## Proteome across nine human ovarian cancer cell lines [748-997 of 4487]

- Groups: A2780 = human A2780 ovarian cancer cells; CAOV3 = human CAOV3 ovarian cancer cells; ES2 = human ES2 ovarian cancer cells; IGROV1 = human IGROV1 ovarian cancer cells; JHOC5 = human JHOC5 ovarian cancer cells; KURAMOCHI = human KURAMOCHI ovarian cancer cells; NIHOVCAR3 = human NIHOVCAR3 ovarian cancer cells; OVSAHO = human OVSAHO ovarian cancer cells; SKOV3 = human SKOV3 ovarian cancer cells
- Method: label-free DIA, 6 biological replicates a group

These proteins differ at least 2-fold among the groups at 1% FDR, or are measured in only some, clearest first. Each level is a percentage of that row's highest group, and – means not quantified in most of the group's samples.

Symbol,Protein,A2780,CAOV3,ES2,IGROV1,JHOC5,KURAMOCHI,NIHOVCAR3,OVSAHO,SKOV3
FOCAD,Focadhesin,61,8,100,45,34,54,91,31,27
MCM7,DNA replication licensing factor MCM7,100,86,60,99,66,53,58,28,29
ADISSP,Adipose-secreted signaling protein,32,65,100,78,60,39,25,73,90
COL18A1,Collagen alpha-1(XVIII) chain,–,24,–,78,53,100,73,44,94
EML4,Echinoderm microtubule-associated protein-like 4,62,98,40,54,30,100,57,35,28
PTGFRN,Prostaglandin F2 receptor negative regulator,30,38,29,21,35,100,39,32,16
FHL3,Four and a half LIM domains protein 3,28,16,10,15,14,100,19,21,14
UBE2M,NEDD8-conjugating enzyme Ubc12,46,100,37,39,35,39,28,43,39
LCP1/PLS3,Plastin-2,28,61,100,83,83,63,32,30,99
TMCO1,Calcium load-activated calcium channel,24,54,35,34,62,35,48,100,41
LIMA1,LIM domain and actin-binding protein 1,55,97,39,24,73,40,27,16,100
GBE1,"1,4-alpha-glucan-branching enzyme",100,79,98,28,58,89,36,45,85
PDXDC1,Pyridoxal-dependent decarboxylase domain-containing protein 1,33,58,21,60,66,100,42,43,86
FKBP9,Peptidyl-prolyl cis-trans isomerase FKBP9,46,100,22,37,34,66,28,26,70
EEA1,Early endosome antigen 1,62,33,84,24,91,38,35,61,100
SUMF1,Formylglycine-generating enzyme,26,100,15,–,51,42,28,–,31
XRN2,5'-3' exoribonuclease 2,70,55,100,89,95,28,89,88,69
MICAL2,[F-actin]-monooxygenase MICAL2,–,19,82,21,100,23,57,–,94
BCL2L13,Bcl-2-like protein 13,26,100,17,17,27,32,32,17,20
ACOX1,Peroxisomal acyl-coenzyme A oxidase 1,34,83,31,26,81,27,100,67,59
CSE1L,Exportin-2,55,26,58,58,58,74,100,69,52
BZW2,eIF5-mimic protein 1,76,31,100,34,58,82,69,65,28
GSTM1/GSTM2/GSTM4,Glutathione S-transferase Mu 1,19,19,–,12,–,100,6,24,–
CAMK2D,Calcium/calmodulin-dependent protein kinase type II subunit delta,9,22,10,100,15,33,18,11,21
CORO1B,Coronin-1B,38,97,28,33,55,100,54,48,45
LMAN2,Vesicular integral-membrane protein VIP36,29,93,36,28,33,31,43,100,36
NIBAN1,Protein Niban 1,–,74,13,13,100,41,42,–,76
SUGT1,Protein SGT1 homolog,100,31,82,92,71,71,31,28,93
NARS1,"Asparagine--tRNA ligase, cytoplasmic",86,52,43,77,100,23,64,81,74
HSPA9,"Stress-70 protein, mitochondrial",51,34,37,42,35,42,28,100,36
STAM2,Signal transducing adapter molecule 2,30,63,58,42,52,41,22,34,100
PGD,"6-phosphogluconate dehydrogenase, decarboxylating",53,51,36,61,28,89,100,43,60
FABP3,"Fatty acid-binding protein, heart",8,12,–,18,–,88,–,100,–
DSTN,Destrin,31,55,37,28,64,46,50,29,100
VCL,Vinculin,72,39,47,53,28,92,55,54,100
CCAR2,Cell cycle and apoptosis regulator protein 2,77,63,39,90,74,29,100,62,80
SLC12A2,Solute carrier family 12 member 2,66,79,31,64,22,26,100,80,47
STK38L,Serine/threonine-protein kinase 38-like,8,–,–,9,10,100,32,28,16
NEU1,Sialidase-1,31,47,25,56,100,59,22,21,24
HTATIP2,Protein HTATIP2,–,100,47,17,–,20,56,16,57
HNRNPUL1,Heterogeneous nuclear ribonucleoprotein U-like protein 1,54,65,35,55,50,100,29,37,46
FUNDC2,FUN14 domain-containing protein 2,14,100,31,48,44,53,95,73,44
AP3B1,AP-3 complex subunit beta-1,71,44,63,85,29,43,40,53,100
TCEA1,Transcription elongation factor A protein 1,65,47,66,100,79,52,60,28,68
STK26,Serine/threonine-protein kinase 26,72,65,30,–,100,46,61,21,63
TAX1BP3,Tax1-binding protein 3,29,73,76,51,73,100,26,73,55
SAMD4B,Protein Smaug homolog 2,11,7,–,9,10,23,100,26,22
CKAP4,Cytoskeleton-associated protein 4,43,33,52,84,40,100,29,31,67
RAB21,Ras-related protein Rab-21,30,100,46,31,49,29,34,44,68
PARD6B,Partitioning defective 6 homolog beta,23,24,–,52,89,100,86,97,15
GAPDH,Glyceraldehyde-3-phosphate dehydrogenase,26,100,39,35,45,40,49,28,25
TPMT,Thiopurine S-methyltransferase,20,91,32,47,41,100,57,49,53
MTCH2,Mitochondrial carrier homolog 2,41,99,32,29,38,83,52,100,53
MCM2,DNA replication licensing factor MCM2,100,83,63,100,67,57,62,29,38
TECR,Very-long-chain enoyl-CoA reductase,35,100,25,33,22,32,30,57,46
TBC1D15,TBC1 domain family member 15,60,100,54,43,53,29,40,60,73
UBA1,Ubiquitin-like modifier-activating enzyme 1,34,37,48,63,33,32,29,100,44
ISOC2,Isochorismatase domain-containing protein 2,25,45,11,10,–,100,21,88,–
UFD1,Ubiquitin recognition factor in ER-associated degradation protein 1,36,100,49,34,51,28,53,40,81
TKT,Transketolase,34,41,29,100,50,41,41,31,83
MCTS1,Malignant T-cell-amplified sequence 1,56,88,74,29,99,57,97,68,100
HEATR1,HEAT repeat-containing protein 1,93,48,100,72,63,29,91,63,44
FSTL1,Follistatin-related protein 1,7,12,–,24,–,34,19,–,100
BPNT1,"3'(2'),5'-bisphosphate nucleotidase 1",39,47,41,28,44,100,38,38,20
TJP2,Tight junction protein 2,9,52,96,41,100,29,54,16,25
SLC25A11,Mitochondrial 2-oxoglutarate/malate carrier protein,63,82,60,56,29,100,34,72,34
ACTA2/ACTG2,"Actin, aortic smooth muscle",6,8,7,11,14,100,7,8,20
TBC1D5,TBC1 domain family member 5,100,23,71,62,55,61,56,46,83
MYH14,Myosin-14,11,100,17,9,14,14,16,5,10
PNO1,RNA-binding protein PNO1,72,34,100,57,35,18,51,46,39
H6PD,GDH/6PGL endoplasmic bifunctional protein,31,43,53,21,13,100,39,64,38
PANK4,4'-phosphopantetheine phosphatase,71,70,36,63,16,100,77,64,78
DNAJC7,DnaJ homolog subfamily C member 7,57,34,81,76,100,27,58,42,90
CSTB,Cystatin-B,37,39,28,31,100,45,34,45,69
PRDX4,Peroxiredoxin-4,41,36,82,93,83,51,29,100,65
STXBP3,Syntaxin-binding protein 3,35,100,43,42,64,48,26,49,63
SVIL,Supervillin,12,35,20,83,48,100,14,19,19
NFKB2,Nuclear factor NF-kappa-B p100 subunit,25,35,30,45,74,41,61,100,27
USP14,Ubiquitin carboxyl-terminal hydrolase 14,62,82,100,46,59,30,82,35,67
UTP20,Small subunit processome component 20 homolog,73,38,100,54,77,18,62,50,47
CACYBP,Calcyclin-binding protein,100,30,79,64,90,43,64,71,44
DDX39B,Spliceosome RNA helicase DDX39B,66,22,65,75,70,72,100,45,66
CAP1,Adenylyl cyclase-associated protein 1,30,69,50,30,100,85,36,47,79
ZNRD2,Protein ZNRD2,20,58,66,51,73,51,100,56,32
ALDH1L2,Mitochondrial 10-formyltetrahydrofolate dehydrogenase,100,22,10,10,14,28,17,12,24
TMEM245,Transmembrane protein 245,18,89,17,26,41,100,31,27,77
RAB14,Ras-related protein Rab-14,30,100,60,65,42,77,68,41,74
SEC24C,Protein transport protein Sec24C,30,99,50,56,31,76,66,100,74
SPAG7,Sperm-associated antigen 7,100,33,45,47,27,35,21,15,26
BCAR3,Breast cancer anti-estrogen resistance protein 3,–,51,100,–,47,15,–,–,–
NAP1L1,Nucleosome assembly protein 1-like 1,48,53,63,26,66,36,47,72,100
UQCRC2,"Cytochrome b-c1 complex subunit 2, mitochondrial",56,49,34,49,58,100,39,48,30
DPP7,Dipeptidyl peptidase 2,–,33,13,8,17,100,41,43,12
HOOK1,Protein Hook homolog 1,–,62,–,87,100,26,38,41,19
UBE4A,Ubiquitin conjugation factor E4 A,26,100,41,39,61,42,47,60,36
DSG2,Desmoglein-2,–,53,–,27,100,21,57,14,68
PSPC1,Paraspeckle component 1,81,46,46,69,31,100,45,39,28
STMN1,Stathmin,47,56,44,100,45,73,30,46,72
RASA1,Ras GTPase-activating protein 1,38,43,80,21,51,18,33,53,100
BSG,Basigin,49,100,27,41,33,48,33,63,63
GSPT2,Eukaryotic peptide chain release factor GTP-binding subunit ERF3B,98,13,100,67,80,63,51,48,54
AP2A2,AP-2 complex subunit alpha-2,43,26,34,100,35,65,28,43,93
ALDH1A3,Retinaldehyde dehydrogenase 3,–,2,22,2,100,–,–,–,–
PHB2,Prohibitin-2,64,100,67,72,77,60,64,87,30
NUCB1,Nucleobindin-1,43,100,38,56,84,27,51,82,79
HSD17B12,Very-long-chain 3-oxoacyl-CoA reductase,28,67,50,26,51,81,100,80,43
CDK1,Cyclin-dependent kinase 1,100,45,78,62,27,32,62,47,54
RAB5B,Ras-related protein Rab-5B,27,100,18,37,27,47,28,58,39
UQCRC1,"Cytochrome b-c1 complex subunit 1, mitochondrial",48,39,30,48,57,100,41,45,31
SH3GLB2,Endophilin-B2,26,28,24,41,32,45,48,42,100
TP53,Cellular tumor antigen p53,–,–,24,–,–,100,52,10,–
PI4KA,Phosphatidylinositol 4-kinase alpha,23,100,23,30,27,28,33,16,58
DIMT1,Dimethyladenosine transferase,100,18,67,54,58,–,37,17,51
LBR,Delta(14)-sterol reductase LBR,100,64,47,53,42,49,29,34,29
PLCB4,"1-phosphatidylinositol 4,5-bisphosphate phosphodiesterase beta-4",–,9,–,10,92,–,19,9,100
MAD2L1,Mitotic spindle assembly checkpoint protein MAD2A,100,25,82,57,48,47,84,50,55
ALDH18A1,Delta-1-pyrroline-5-carboxylate synthase,38,30,60,85,32,75,42,100,87
TGOLN2,Trans-Golgi network integral membrane protein 2,20,74,32,28,60,100,68,55,47
IGF2BP1,Insulin-like growth factor 2 mRNA-binding protein 1,100,–,22,57,34,–,–,–,–
PLCG1,"1-phosphatidylinositol 4,5-bisphosphate phosphodiesterase gamma-1",60,19,36,73,62,100,35,65,61
H1-5,Histone H1.5,68,40,100,83,–,26,–,–,34
IMPA1,Inositol monophosphatase 1,69,47,70,52,55,100,69,31,72
NDRG1,Protein NDRG1,–,25,–,14,100,63,32,48,26
PTMS,Parathymosin,99,99,18,72,23,100,38,39,40
OCLN,Occludin,42,100,–,54,57,10,90,49,64
LRBA,Lipopolysaccharide-responsive and beige-like anchor protein,68,75,29,74,55,31,100,76,27
MISP,Mitotic interactor and substrate of PLK1,–,45,–,31,–,43,100,16,73
PRRC1,Protein PRRC1,31,65,30,54,46,20,37,100,63
MMUT,"Methylmalonyl-CoA mutase, mitochondrial",28,68,57,27,28,21,28,100,34
VAMP3,Vesicle-associated membrane protein 3,30,31,38,40,39,100,39,16,69
NHSL3,NHS-like protein 3,–,52,–,10,33,100,57,35,50
ERP29,Endoplasmic reticulum resident protein 29,94,100,31,88,54,53,59,40,61
ATAD1,Outer mitochondrial transmembrane helix translocase,48,89,41,38,37,45,97,100,24
RDX,Radixin,39,24,51,68,66,100,37,36,90
NUFIP2,FMR1-interacting protein NUFIP2,66,44,25,61,58,24,100,42,63
ABLIM1,Actin-binding LIM protein 1,21,19,–,29,21,100,42,41,19
RRBP1,Ribosome-binding protein 1,30,66,44,61,37,61,36,55,100
MAPRE1,Microtubule-associated protein RP/EB family member 1,67,28,66,48,80,100,68,78,76
XPO7,Exportin-7,74,89,40,79,77,31,100,69,61
EFNB1,Ephrin-B1,–,7,18,28,6,100,22,38,22
FKBP8,Peptidyl-prolyl cis-trans isomerase FKBP8,55,56,39,33,23,35,28,100,50
AGK,"Acylglycerol kinase, mitochondrial",58,45,54,35,38,82,43,100,27
SUPT4H1,Transcription elongation factor SPT4,23,22,25,20,30,23,100,40,15
CMBL,Carboxymethylenebutenolidase homolog,43,100,8,13,48,33,–,–,63
CEP131,Centrosomal protein of 131 kDa,13,100,18,26,38,13,29,26,16
IARS2,"Isoleucine--tRNA ligase, mitochondrial",84,31,38,60,52,95,48,100,39
SGPL1,Sphingosine-1-phosphate lyase 1,23,61,21,50,25,80,100,68,49
SEC23B,Protein transport protein Sec23B,26,100,55,57,26,50,62,85,31
VPS26A,Vacuolar protein sorting-associated protein 26A,38,52,64,56,76,28,46,63,100
ATP2B1,Plasma membrane calcium-transporting ATPase 1,93,45,34,40,24,76,82,100,56
PCCA,"Propionyl-CoA carboxylase alpha chain, mitochondrial",22,15,–,32,12,44,9,100,19
CPD,Carboxypeptidase D,100,33,20,92,55,40,40,47,74
DHX30,ATP-dependent RNA helicase DHX30,94,47,67,71,40,47,100,52,26
CMPK1,UMP-CMP kinase,31,100,64,32,71,95,32,81,81
KIF2A,Kinesin-like protein KIF2A,100,46,74,64,51,40,86,28,54
GSDMD,Gasdermin-D,–,59,26,72,100,72,63,85,77
ISYNA1,Inositol-3-phosphate synthase 1,100,64,–,69,9,66,35,–,–
FBLIM1,Filamin-binding LIM protein 1,–,29,14,32,100,94,70,24,33
SEPTIN6,Septin-6,72,100,–,26,28,9,31,11,41
APMAP,Adipocyte plasma membrane-associated protein,25,74,46,65,63,49,61,100,57
SLC25A10,Mitochondrial dicarboxylate carrier,31,73,32,54,60,80,41,100,58
DDX5,Probable ATP-dependent RNA helicase DDX5,61,50,88,65,50,31,100,38,60
DPP4,Dipeptidyl peptidase 4,–,–,–,100,25,79,–,–,9
UBAP2,Ubiquitin-associated protein 2,58,38,87,60,71,22,72,39,100
TRIOBP,TRIO and F-actin-binding protein,32,72,47,58,62,89,18,49,100
UQCC2,Ubiquinol-cytochrome c reductase complex assembly factor 2,26,25,19,20,42,64,25,100,32
MACROD1,ADP-ribose glycohydrolase MACROD1,26,15,64,–,–,100,27,98,–
GBA1,Lysosomal acid glucosylceramidase,41,100,21,31,32,67,43,47,35
SH3KBP1,SH3 domain-containing kinase-binding protein 1,23,52,100,29,67,57,17,33,40
ARPC5L,Actin-related protein 2/3 complex subunit 5-like protein,31,74,50,35,32,43,100,41,75
SH3BGRL,Adapter SH3BGRL,64,56,32,82,32,100,39,73,76
EXOSC4,Exosome complex component RRP41,100,30,94,88,66,38,50,45,59
LAD1,Ladinin-1,–,20,–,65,–,11,100,–,–
GBP1,Guanylate-binding protein 1,30,8,–,–,7,100,16,11,–
AFAP1,Actin filament-associated protein 1,–,17,76,18,–,20,100,26,22
PHB1,Prohibitin 1,72,100,68,77,82,59,74,96,32
LANCL1,Glutathione S-transferase LANCL1,33,42,56,32,26,64,59,71,100
ARF5,ADP-ribosylation factor 5,33,100,20,61,39,86,39,95,58
ESF1,ESF1 homolog,80,16,100,66,70,–,73,34,26
SUMF2,Inactive C-alpha-formylglycine-generating enzyme 2,51,33,52,100,45,50,20,46,36
DBNL,Drebrin-like protein,40,100,54,38,54,51,38,31,27
SLC25A12,"Electrogenic aspartate/glutamate antiporter SLC25A12, mitochondrial",68,41,52,69,24,100,69,73,32
BDH2,Dehydrogenase/reductase SDR family member 6,32,35,24,100,–,97,41,31,49
MIF,Macrophage migration inhibitory factor,40,100,24,44,32,60,43,47,22
C8orf33,UPF0488 protein C8orf33,54,14,57,36,60,100,34,90,42
PALM,Paralemmin-1,21,9,–,47,–,40,50,67,100
ADSL,Adenylosuccinate lyase,44,49,44,32,100,35,34,49,41
FTSJ3,pre-rRNA 2'-O-ribose RNA methyltransferase FTSJ3,70,99,93,100,98,31,96,87,66
ARHGEF10,Rho guanine nucleotide exchange factor 10,21,47,35,35,57,–,20,10,100
RNF213,E3 ubiquitin-protein ligase RNF213,35,100,24,23,64,22,23,68,37
NHP2,H/ACA ribonucleoprotein complex subunit 2,50,57,61,59,44,37,60,100,24
CLTB,Clathrin light chain B,34,100,31,53,50,82,31,95,62
TPM2,Tropomyosin beta chain,11,23,–,–,–,100,–,12,17
KYAT3,Kynurenine--oxoglutarate transaminase 3,95,49,58,50,38,100,71,57,31
HP1BP3,Heterochromatin protein 1-binding protein 3,42,56,38,48,32,100,36,52,46
CYB5R1,NADH-cytochrome b5 reductase 1,20,47,25,45,66,100,42,43,26
ATP5PO,"ATP synthase peripheral stalk subunit OSCP, mitochondrial",71,50,32,54,46,41,48,100,60
PRDX3,"Thioredoxin-dependent peroxide reductase, mitochondrial",65,100,48,67,37,62,32,85,58
SFXN1,Sideroflexin-1,56,100,43,44,50,46,43,74,32
CDC123,Translation initiation factor eIF2 assembly protein,69,41,100,25,35,20,25,94,36
SPATS2,Spermatogenesis-associated serine-rich protein 2,46,45,100,17,48,43,37,32,46
ALDH1A1,Aldehyde dehydrogenase 1A1,6,–,–,100,3,–,23,6,–
SCO1,"Protein SCO1 homolog, mitochondrial",76,38,42,49,36,100,72,37,16
TBCE,Tubulin-specific chaperone E,54,44,40,25,100,52,53,48,35
RANBP3,Ran-binding protein 3,69,28,43,62,39,36,33,29,100
GALNT1,Polypeptide N-acetylgalactosaminyltransferase 1,76,8,33,25,46,25,21,25,100
FLII,Protein flightless-1 homolog,33,65,66,79,67,54,60,41,100
THNSL1,Threonine synthase-like 1,22,13,33,19,16,100,23,84,17
SCP2,Sterol carrier protein 2,36,100,38,33,51,83,44,39,64
NAPA,Alpha-soluble NSF attachment protein,29,45,37,46,60,100,32,36,71
PDHA1,"Pyruvate dehydrogenase E1 component subunit alpha, somatic form, mitochondrial",50,68,28,52,32,100,40,89,52
SRPRA,Signal recognition particle receptor subunit alpha,86,46,87,58,100,83,57,26,56
DLG1,Disks large homolog 1,82,88,28,91,100,79,57,93,97
MOV10,Helicase MOV-10,100,59,29,55,36,23,39,39,39
POM121C,Nuclear envelope pore membrane protein POM 121C,46,41,58,73,39,100,50,86,11
NHERF2,Na(+)/H(+) exchange regulatory cofactor NHE-RF2,13,19,42,17,–,100,55,67,78
CYCS,Cytochrome c,75,47,43,54,63,28,42,100,21
XPOT,Exportin-T,100,68,81,48,28,37,66,95,51
VKORC1,Vitamin K epoxide reductase complex subunit 1,46,51,67,100,22,88,10,55,51
PLEKHA1,Pleckstrin homology domain-containing family A member 1,13,54,–,100,16,17,24,44,27
PTPRG,Receptor-type tyrosine-protein phosphatase gamma,52,37,13,21,35,46,48,100,85
OSTF1,Osteoclast-stimulating factor 1,13,42,76,38,77,51,47,33,100
CD63,CD63 antigen,19,100,22,21,35,25,11,30,40
ASRGL1,Isoaspartyl peptidase/L-asparaginase,–,11,–,100,13,46,19,11,43
FNDC3A,Fibronectin type-III domain-containing protein 3A,100,92,53,39,41,91,12,–,89
L1CAM,Neural cell adhesion molecule L1,19,100,–,57,–,11,26,74,59
PFKFB3,"6-phosphofructo-2-kinase/fructose-2,6-bisphosphatase 3",49,13,89,36,100,33,16,22,30
NUDT1,Oxidized purine nucleoside triphosphate hydrolase,76,26,56,100,54,34,19,47,58
CDKN2AIP,CDKN2A-interacting protein,44,81,27,100,35,33,80,59,54
ARHGDIB,Rho GDP-dissociation inhibitor 2,–,8,100,–,–,–,8,–,–
SDC1,Syndecan-1,56,93,65,15,16,–,22,–,100
PPP2R2A,Serine/threonine-protein phosphatase 2A 55 kDa regulatory subunit B alpha isoform,83,43,64,88,100,35,30,58,65
ZNF185,Zinc finger protein 185,–,100,84,31,78,40,29,58,60
HSD17B4,Peroxisomal multifunctional enzyme type 2,54,76,33,66,42,36,55,100,90
SPAG9,C-Jun-amino-terminal kinase-interacting protein 4,51,72,71,74,27,28,32,32,100
UBE2K,Ubiquitin-conjugating enzyme E2 K,88,71,100,53,46,51,57,33,54
RRAS2,Ras-related protein R-Ras2,17,23,52,100,99,30,18,25,90
PLS3,Plastin-3,32,70,94,92,85,74,27,36,100
FBXO22,F-box only protein 22,100,39,23,21,86,13,–,42,44
EXOC4,Exocyst complex component 4,31,74,76,50,35,78,84,100,61
DNMT1,DNA (cytosine-5)-methyltransferase 1,75,67,77,73,100,27,53,79,55
EPCAM,Epithelial cell adhesion molecule,–,100,–,12,7,41,63,37,23
GNL1,Guanine nucleotide-binding protein-like 1,47,87,43,72,30,62,76,100,45
ALDH6A1,"Methylmalonate-semialdehyde/malonate-semialdehyde dehydrogenase [acylating], mitochondrial",29,78,33,43,25,100,85,87,45
COL26A1,Collagen alpha-1(XXVI) chain,32,80,56,25,100,83,33,53,69
PHIP,PH-interacting protein,90,87,60,55,18,100,71,56,49
NMD3,60S ribosomal export protein NMD3,48,27,86,45,80,40,100,63,47
DAP,Death-associated protein 1,–,38,31,10,14,100,11,29,25
CSTF3,Cleavage stimulation factor subunit 3,79,27,92,100,73,67,79,67,92
PPCS,Phosphopantothenate--cysteine ligase,37,100,40,24,48,73,51,85,44